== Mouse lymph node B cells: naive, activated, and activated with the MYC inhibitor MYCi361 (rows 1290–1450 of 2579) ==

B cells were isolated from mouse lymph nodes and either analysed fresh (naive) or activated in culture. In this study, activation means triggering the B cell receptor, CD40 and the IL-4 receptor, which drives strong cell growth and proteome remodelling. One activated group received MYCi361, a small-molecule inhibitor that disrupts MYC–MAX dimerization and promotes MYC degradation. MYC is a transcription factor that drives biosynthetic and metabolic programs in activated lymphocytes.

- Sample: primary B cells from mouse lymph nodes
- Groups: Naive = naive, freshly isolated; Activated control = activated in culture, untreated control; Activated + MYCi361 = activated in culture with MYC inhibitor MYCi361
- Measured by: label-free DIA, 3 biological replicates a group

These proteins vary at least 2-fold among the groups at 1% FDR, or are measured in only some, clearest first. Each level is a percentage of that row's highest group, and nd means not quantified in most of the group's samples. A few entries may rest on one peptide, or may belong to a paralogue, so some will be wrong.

Stat2 (Signal transducer and activator of transcription 2): Naive = 100, Activated control = 39, Activated + MYCi361 = 56; Dvl2 (Segment polarity protein dishevelled homolog DVL-2): Naive = 33, Activated control = 100, Activated + MYCi361 = 99; Ubxn4 (UBX domain-containing protein 4): Naive = 36, Activated control = 81, Activated + MYCi361 = 100; Terf1 (Telomeric repeat-binding factor 1): Naive = 100, Activated control = 27, Activated + MYCi361 = 33; Ssh1 (Protein phosphatase Slingshot homolog 1): Naive = 100, Activated control = 14, Activated + MYCi361 = 55; Camk2g (Calcium/calmodulin-dependent protein kinase type II subunit gamma): Naive = 100, Activated control = 24, Activated + MYCi361 = 38; Stag2 (Cohesin subunit SA-2): Naive = 100, Activated control = 38, Activated + MYCi361 = 52; Mvp (Major vault protein): Naive = 39, Activated control = 100, Activated + MYCi361 = 80; Umps (Uridine 5'-monophosphate synthase): Naive = 38, Activated control = 100, Activated + MYCi361 = 65; H4c1 (Histone H4): Naive = 100, Activated control = 35, Activated + MYCi361 = 47; Renbp (N-acylglucosamine 2-epimerase): Naive = 36, Activated control = 100, Activated + MYCi361 = 87; Chmp5 (Charged multivesicular body protein 5): Naive = 100, Activated control = 42, Activated + MYCi361 = 32; Map4k4 (Mitogen-activated protein kinase kinase kinase kinase 4): Naive = 100, Activated control = 25, Activated + MYCi361 = 31; Nktr (NK-tumor recognition protein): Naive = 17, Activated control = 100, Activated + MYCi361 = 65; Nipsnap3b (Protein NipSnap homolog 3B): Naive = 100, Activated control = 35, Activated + MYCi361 = 54; Tnfrsf13c (Tumor necrosis factor receptor superfamily member 13C): Naive = 27, Activated control = 100, Activated + MYCi361 = 51; Tbce (Tubulin-specific chaperone E): Naive = 35, Activated control = 100, Activated + MYCi361 = 82; Fgr (Tyrosine-protein kinase Fgr): Naive = 100, Activated control = 26, Activated + MYCi361 = 55; Dph6 (Diphthine--ammonia ligase): Naive = 35, Activated control = 86, Activated + MYCi361 = 100; Secisbp2 (Selenocysteine insertion sequence-binding protein 2): Naive = 38, Activated control = 100, Activated + MYCi361 = 87.
Pank2 (Pantothenate kinase 2, mitochondrial): Naive = 100, Activated control = 34, Activated + MYCi361 = 45; Il16 (Pro-interleukin-16): Naive = 100, Activated control = 34, Activated + MYCi361 = 64; Slc25a53 (A2Solute carrier family 25, member 53): Naive = 100, Activated control = 33, Activated + MYCi361 = 83; Tmem71 (Transmembrane protein 71): Naive = 100, Activated control = nd, Activated + MYCi361 = 16; Znf592 (Zinc finger protein 592): Naive = 100, Activated control = 37, Activated + MYCi361 = 43; Aida (Axin interactor, dorsalization-associated protein): Naive = 100, Activated control = 32, Activated + MYCi361 = 30; Gpn1 (GPN-loop GTPase 1): Naive = 35, Activated control = 100, Activated + MYCi361 = 78; Ola1 (Obg-like ATPase 1): Naive = 41, Activated control = 100, Activated + MYCi361 = 75; Rps26 (Small ribosomal subunit protein eS26): Naive = 36, Activated control = 100, Activated + MYCi361 = 72; Stk11 (Serine/threonine-protein kinase STK11): Naive = 100, Activated control = 22, Activated + MYCi361 = 24; Dusp28 (Dual specificity phosphatase 28): Naive = 100, Activated control = nd, Activated + MYCi361 = 27; Mrpl18 (Large ribosomal subunit protein uL18m): Naive = 39, Activated control = 100, Activated + MYCi361 = 62; Tle4 (Transducin-like enhancer protein 4): Naive = 35, Activated control = 100, Activated + MYCi361 = 79; Map3k3 (Mitogen-activated protein kinase kinase kinase 3): Naive = 100, Activated control = 33, Activated + MYCi361 = 30; Ptpn12 (Tyrosine-protein phosphatase non-receptor type 12): Naive = 100, Activated control = 30, Activated + MYCi361 = 51; Slc25a11 (Mitochondrial 2-oxoglutarate/malate carrier protein): Naive = 100, Activated control = 40, Activated + MYCi361 = 68; Pfn3 (Profilin-3): Naive = 32, Activated control = 82, Activated + MYCi361 = 100; Tk2 (Thymidine kinase 2, mitochondrial): Naive = 100, Activated control = 31, Activated + MYCi361 = 46; Nop14 (Nucleolar protein 14): Naive = 34, Activated control = 100, Activated + MYCi361 = 71; Slc15a4 (Solute carrier family 15 member 4): Naive = 100, Activated control = 21, Activated + MYCi361 = 48.
Acss1 (Acetyl-coenzyme A synthetase 2-like, mitochondrial): Naive = 100, Activated control = 34, Activated + MYCi361 = 58; Rps5 (Small ribosomal subunit protein uS7): Naive = 36, Activated control = 100, Activated + MYCi361 = 56; Tmed4 (Transmembrane emp24 domain-containing protein 4): Naive = 53, Activated control = 100, Activated + MYCi361 = 18; Mical1 ([F-actin]-monooxygenase MICAL1): Naive = 100, Activated control = 37, Activated + MYCi361 = 52; Acsl4 (Long-chain-fatty-acid--CoA ligase 4): Naive = 32, Activated control = 100, Activated + MYCi361 = 63; Wdr37 (WD repeat-containing protein 37): Naive = 100, Activated control = 39, Activated + MYCi361 = 48; Hspd1 (60 kDa heat shock protein, mitochondrial): Naive = 39, Activated control = 100, Activated + MYCi361 = 67; Vezf1 (Q5Vascular endothelial zinc finger 1): Naive = 100, Activated control = 33, Activated + MYCi361 = 47; Psmg2 (Proteasome assembly chaperone 2): Naive = 37, Activated control = 100, Activated + MYCi361 = 72; Tpm2 (Tropomyosin beta chain): Naive = 100, Activated control = 30, Activated + MYCi361 = 37; Abt1 (Activator of basal transcription 1): Naive = 39, Activated control = 100, Activated + MYCi361 = 82; Vasp (Vasodilator-stimulated phosphoprotein): Naive = 100, Activated control = 38, Activated + MYCi361 = 53; Gramd2b (GRAM domain-containing protein 2B): Naive = 100, Activated control = 16, Activated + MYCi361 = 37; Cdc37 (Hsp90 co-chaperone Cdc37): Naive = 38, Activated control = 100, Activated + MYCi361 = 68; Gbp6 (Guanylate-binding protein 6): Naive = 100, Activated control = 36, Activated + MYCi361 = 52; Parp1 (Poly [ADP-ribose] polymerase 1): Naive = 100, Activated control = 39, Activated + MYCi361 = 59; Kdm5b (Lysine-specific demethylase 5B): Naive = nd, Activated control = 16, Activated + MYCi361 = 100; Q9CX25 (Uncharacterized protein C10orf143 homolog): Naive = 25, Activated control = 100, Activated + MYCi361 = 63; Mtnd4 (NADH-ubiquinone oxidoreductase chain 4): Naive = 100, Activated control = 29, Activated + MYCi361 = 37; Lrrc8c (Volume-regulated anion channel subunit LRRC8C): Naive = 100, Activated control = 67, Activated + MYCi361 = 36.
Prr14 (Proline-rich protein 14): Naive = 100, Activated control = 30, Activated + MYCi361 = 60; Reep3 (Receptor expression-enhancing protein 3): Naive = 27, Activated control = 100, Activated + MYCi361 = 80; Ubn1 (Ubinuclein-1): Naive = 100, Activated control = 21, Activated + MYCi361 = nd; Cpne1 (Copine-1): Naive = 100, Activated control = 39, Activated + MYCi361 = 59; Acaa2 (3-ketoacyl-CoA thiolase, mitochondrial): Naive = 100, Activated control = 35, Activated + MYCi361 = 60; Serpinb1a (Leukocyte elastase inhibitor A): Naive = 100, Activated control = 33, Activated + MYCi361 = 63; Lgmn (Legumain): Naive = 100, Activated control = 21, Activated + MYCi361 = 20; Gosr1 (Golgi SNAP receptor complex member 1): Naive = 38, Activated control = 100, Activated + MYCi361 = 85; Ccsap (Centriole, cilia and spindle-associated protein): Naive = 100, Activated control = 30, Activated + MYCi361 = 41; Mterf2 (Transcription termination factor 2, mitochondrial): Naive = 100, Activated control = 26, Activated + MYCi361 = 44; Coro1b (Coronin-1B): Naive = 100, Activated control = 35, Activated + MYCi361 = 46; Bckdha (2-oxoisovalerate dehydrogenase subunit alpha, mitochondrial): Naive = 100, Activated control = 29, Activated + MYCi361 = 54; Ostf1 (Osteoclast-stimulating factor 1): Naive = 100, Activated control = 39, Activated + MYCi361 = 57; Cpt1a (Carnitine O-palmitoyltransferase 1, liver isoform): Naive = 100, Activated control = 28, Activated + MYCi361 = 47; Slc9a1 (Sodium/hydrogen exchanger 1): Naive = 100, Activated control = 53, Activated + MYCi361 = 19; Rps13 (Small ribosomal subunit protein uS15): Naive = 39, Activated control = 100, Activated + MYCi361 = 72; Ap5m1 (AP-5 complex subunit mu-1): Naive = 100, Activated control = 26, Activated + MYCi361 = 28; Tpcn1 (Two pore calcium channel protein 1): Naive = 100, Activated control = 29, Activated + MYCi361 = 36; Rtn4 (Reticulon-4): Naive = 40, Activated control = 81, Activated + MYCi361 = 100; Snu13 (NHP2-like protein 1): Naive = 100, Activated control = 41, Activated + MYCi361 = 51.
Ptbp3 (Polypyrimidine tract-binding protein 3): Naive = 100, Activated control = 38, Activated + MYCi361 = 45; Atpaf2 (ATP synthase mitochondrial F1 complex assembly factor 2): Naive = 23, Activated control = 100, Activated + MYCi361 = 39; Cyb5b (Cytochrome b5 type B): Naive = 40, Activated control = 100, Activated + MYCi361 = 98; Ythdf3 (YTH domain-containing family protein 3): Naive = 43, Activated control = 100, Activated + MYCi361 = 82; Lmbrd1 (Lysosomal cobalamin transport escort protein LMBD1): Naive = 100, Activated control = 34, Activated + MYCi361 = 32; Gpatch11 (G patch domain-containing protein 11): Naive = 100, Activated control = 34, Activated + MYCi361 = 48; Nckipsd (NCK-interacting protein with SH3 domain): Naive = 33, Activated control = 100, Activated + MYCi361 = 71; Hp1bp3 (Heterochromatin protein 1-binding protein 3): Naive = 100, Activated control = 37, Activated + MYCi361 = 61; Jak3 (Tyrosine-protein kinase JAK3): Naive = 100, Activated control = 34, Activated + MYCi361 = 26; Ppp1r14b (Protein phosphatase 1 regulatory subunit 14B): Naive = 33, Activated control = 100, Activated + MYCi361 = 53; Hspa1a (Heat shock 70 kDa protein 1A): Naive = 100, Activated control = 25, Activated + MYCi361 = 37; Taf1c (TATA box-binding protein-associated factor RNA polymerase I subunit C): Naive = 27, Activated control = 100, Activated + MYCi361 = 78; Mob3a (MOB kinase activator 3A): Naive = 100, Activated control = 40, Activated + MYCi361 = 41; Gcn1 (Stalled ribosome sensor GCN1): Naive = 39, Activated control = 100, Activated + MYCi361 = 67; Gins4 (DNA replication complex GINS protein SLD5): Naive = nd, Activated control = 100, Activated + MYCi361 = 22; Igfbp2 (Insulin-like growth factor-binding protein 2): Naive = 100, Activated control = 25, Activated + MYCi361 = 55; Lias (Lipoyl synthase, mitochondrial): Naive = 32, Activated control = 100, Activated + MYCi361 = 95; Itgav (Integrin alpha-V): Naive = 29, Activated control = 100, Activated + MYCi361 = 78; Phb1 (Prohibitin 1): Naive = 43, Activated control = 100, Activated + MYCi361 = 76; Helz2 (3'-5' exoribonuclease HELZ2): Naive = 100, Activated control = 50, Activated + MYCi361 = 41.
Acsf3 (Malonate--CoA ligase ACSF3, mitochondrial): Naive = 100, Activated control = 33, Activated + MYCi361 = 69; Frmd8 (FERM domain-containing protein 8): Naive = 100, Activated control = 37, Activated + MYCi361 = 39; Rrbp1 (Ribosome-binding protein 1): Naive = 35, Activated control = 100, Activated + MYCi361 = 52; Fam204a (Protein FAM204A): Naive = 30, Activated control = 100, Activated + MYCi361 = 86; Q80X32 (UPF0461 protein C5orf24 homolog): Naive = 100, Activated control = 36, Activated + MYCi361 = 52; Ferry3 (FERRY endosomal RAB5 effector complex subunit 3): Naive = 100, Activated control = 31, Activated + MYCi361 = 52; Prim1 (DNA primase small subunit): Naive = 30, Activated control = 100, Activated + MYCi361 = 39; Ppp4r3b (Serine/threonine-protein phosphatase 4 regulatory subunit 3B): Naive = 38, Activated control = 100, Activated + MYCi361 = 82; Npc2 (NPC intracellular cholesterol transporter 2): Naive = 29, Activated control = 100, Activated + MYCi361 = 56; Mtmr4 (Phosphatidylinositol-3,5-bisphosphate 3-phosphatase MTMR4): Naive = 19, Activated control = 100, Activated + MYCi361 = 56; Dock11 (Dedicator of cytokinesis protein 11): Naive = 100, Activated control = 43, Activated + MYCi361 = 59; Ubac2 (Ubiquitin-associated domain-containing protein 2): Naive = 79, Activated control = 31, Activated + MYCi361 = 100; Dcaf13 (DDB1- and CUL4-associated factor 13): Naive = 38, Activated control = 100, Activated + MYCi361 = 77; Nat10 (RNA cytidine acetyltransferase): Naive = 36, Activated control = 100, Activated + MYCi361 = 71; Coa3 (Cytochrome c oxidase assembly factor 3 homolog, mitochondrial): Naive = 24, Activated control = 100, Activated + MYCi361 = 55; Tsc22d2 (TSC22 domain family protein 2): Naive = 35, Activated control = 92, Activated + MYCi361 = 100; Ktn1 (Kinectin): Naive = 38, Activated control = 100, Activated + MYCi361 = 62; B4galt1 (Beta-1,4-galactosyltransferase 1): Naive = 30, Activated control = 100, Activated + MYCi361 = 49; Ncaph (Condensin complex subunit 2): Naive = nd, Activated control = 100, Activated + MYCi361 = 25; Dock8 (Dedicator of cytokinesis protein 8): Naive = 100, Activated control = 43, Activated + MYCi361 = 66.
Commd6 (COMM domain-containing protein 6): Naive = 36, Activated control = 100, Activated + MYCi361 = 78; Galk2 (N-acetylgalactosamine kinase): Naive = 100, Activated control = 41, Activated + MYCi361 = 53; Naxd (ATP-dependent (S)-NAD(P)H-hydrate dehydratase): Naive = 100, Activated control = 36, Activated + MYCi361 = 63; Kars1 (Lysine--tRNA ligase): Naive = 38, Activated control = 100, Activated + MYCi361 = 61; Pxdc1 (PX domain-containing protein 1): Naive = 100, Activated control = 43, Activated + MYCi361 = 16; Rfx1 (MHC class II regulatory factor RFX1): Naive = 100, Activated control = 34, Activated + MYCi361 = 44; Carm1 (Histone-arginine methyltransferase CARM1): Naive = 35, Activated control = 100, Activated + MYCi361 = 75; Sirt7 (NAD-dependent protein deacetylase sirtuin-7): Naive = 100, Activated control = 40, Activated + MYCi361 = 51; Nsd3 (Histone-lysine N-methyltransferase NSD3): Naive = 100, Activated control = 39, Activated + MYCi361 = 42; Ctps2 (CTP synthase 2): Naive = 100, Activated control = 41, Activated + MYCi361 = 57; Flna (Filamin-A): Naive = 100, Activated control = 40, Activated + MYCi361 = 62; Prrc2a (Protein PRRC2A): Naive = 43, Activated control = 100, Activated + MYCi361 = 71; Pdia6 (Protein disulfide-isomerase A6): Naive = 36, Activated control = 100, Activated + MYCi361 = 59; Ino80b (INO80 complex subunit B): Naive = 27, Activated control = 92, Activated + MYCi361 = 100; Prkaa1 (5'-AMP-activated protein kinase catalytic subunit alpha-1): Naive = 100, Activated control = 36, Activated + MYCi361 = 60; Smap2 (Stromal membrane-associated protein 2): Naive = 100, Activated control = 41, Activated + MYCi361 = 53; Traf3ip3 (TRAF3-interacting JNK-activating modulator): Naive = 100, Activated control = 36, Activated + MYCi361 = 60; Rps24 (Small ribosomal subunit protein eS24): Naive = 40, Activated control = 100, Activated + MYCi361 = 75; Cyrib (CYFIP-related Rac1 interactor B): Naive = 100, Activated control = 41, Activated + MYCi361 = 57; Pgap1 (GPI inositol-deacylase): Naive = 100, Activated control = 32, Activated + MYCi361 = 60.
Tm9sf4 (Transmembrane 9 superfamily member 4): Naive = 97, Activated control = 100, Activated + MYCi361 = 31; Cstb (Cystatin-B): Naive = 100, Activated control = 38, Activated + MYCi361 = 48; Smyd5 (Protein-lysine N-trimethyltransferase SMYD5): Naive = 40, Activated control = 100, Activated + MYCi361 = 70; Armc10 (Armadillo repeat-containing protein 10): Naive = 100, Activated control = 41, Activated + MYCi361 = 44; Dbnl (Drebrin-like protein): Naive = 100, Activated control = 40, Activated + MYCi361 = 52; Arhgef11 (E9Q0Rho guanine nucleotide exchange factor (GEF) 11): Naive = 100, Activated control = 30, Activated + MYCi361 = 52; Rbsn (Rabenosyn-5): Naive = 100, Activated control = 28, Activated + MYCi361 = 32; Mapk12 (Mitogen-activated protein kinase 12): Naive = 100, Activated control = 23, Activated + MYCi361 = 41; Itpr2 (Inositol 1,4,5-trisphosphate-gated calcium channel ITPR2): Naive = 100, Activated control = 38, Activated + MYCi361 = 49; Blvrb (Flavin reductase (NADPH)): Naive = 100, Activated control = 37, Activated + MYCi361 = 66; Igkv12-41 (Immunoglobulin kappa chain variable 12-41): Naive = 100, Activated control = nd, Activated + MYCi361 = 33; Add1 (Alpha-adducin): Naive = 100, Activated control = 37, Activated + MYCi361 = 49; Prkcd (Protein kinase C delta type): Naive = 100, Activated control = 41, Activated + MYCi361 = 46; Coq8a (Atypical kinase COQ8A, mitochondrial): Naive = 100, Activated control = 26, Activated + MYCi361 = 50; Sdr39u1 (Epimerase family protein SDR39U1): Naive = 100, Activated control = 32, Activated + MYCi361 = 46; Gnpda1 (Glucosamine-6-phosphate deaminase 1): Naive = 100, Activated control = 38, Activated + MYCi361 = 53; Rmnd5a (E3 ubiquitin-protein ligase RMND5A): Naive = 32, Activated control = 100, Activated + MYCi361 = 90; Snrpa (U1 small nuclear ribonucleoprotein A): Naive = 39, Activated control = 68, Activated + MYCi361 = 100; Q9CWB7 (Glutaredoxin-like protein C5orf63 homolog): Naive = 26, Activated control = 100, Activated + MYCi361 = nd; Parp10 (Protein mono-ADP-ribosyltransferase PARP10): Naive = 100, Activated control = 37, Activated + MYCi361 = 31.
Krit1 (Krev interaction trapped protein 1): Naive = 100, Activated control = 27, Activated + MYCi361 = 46.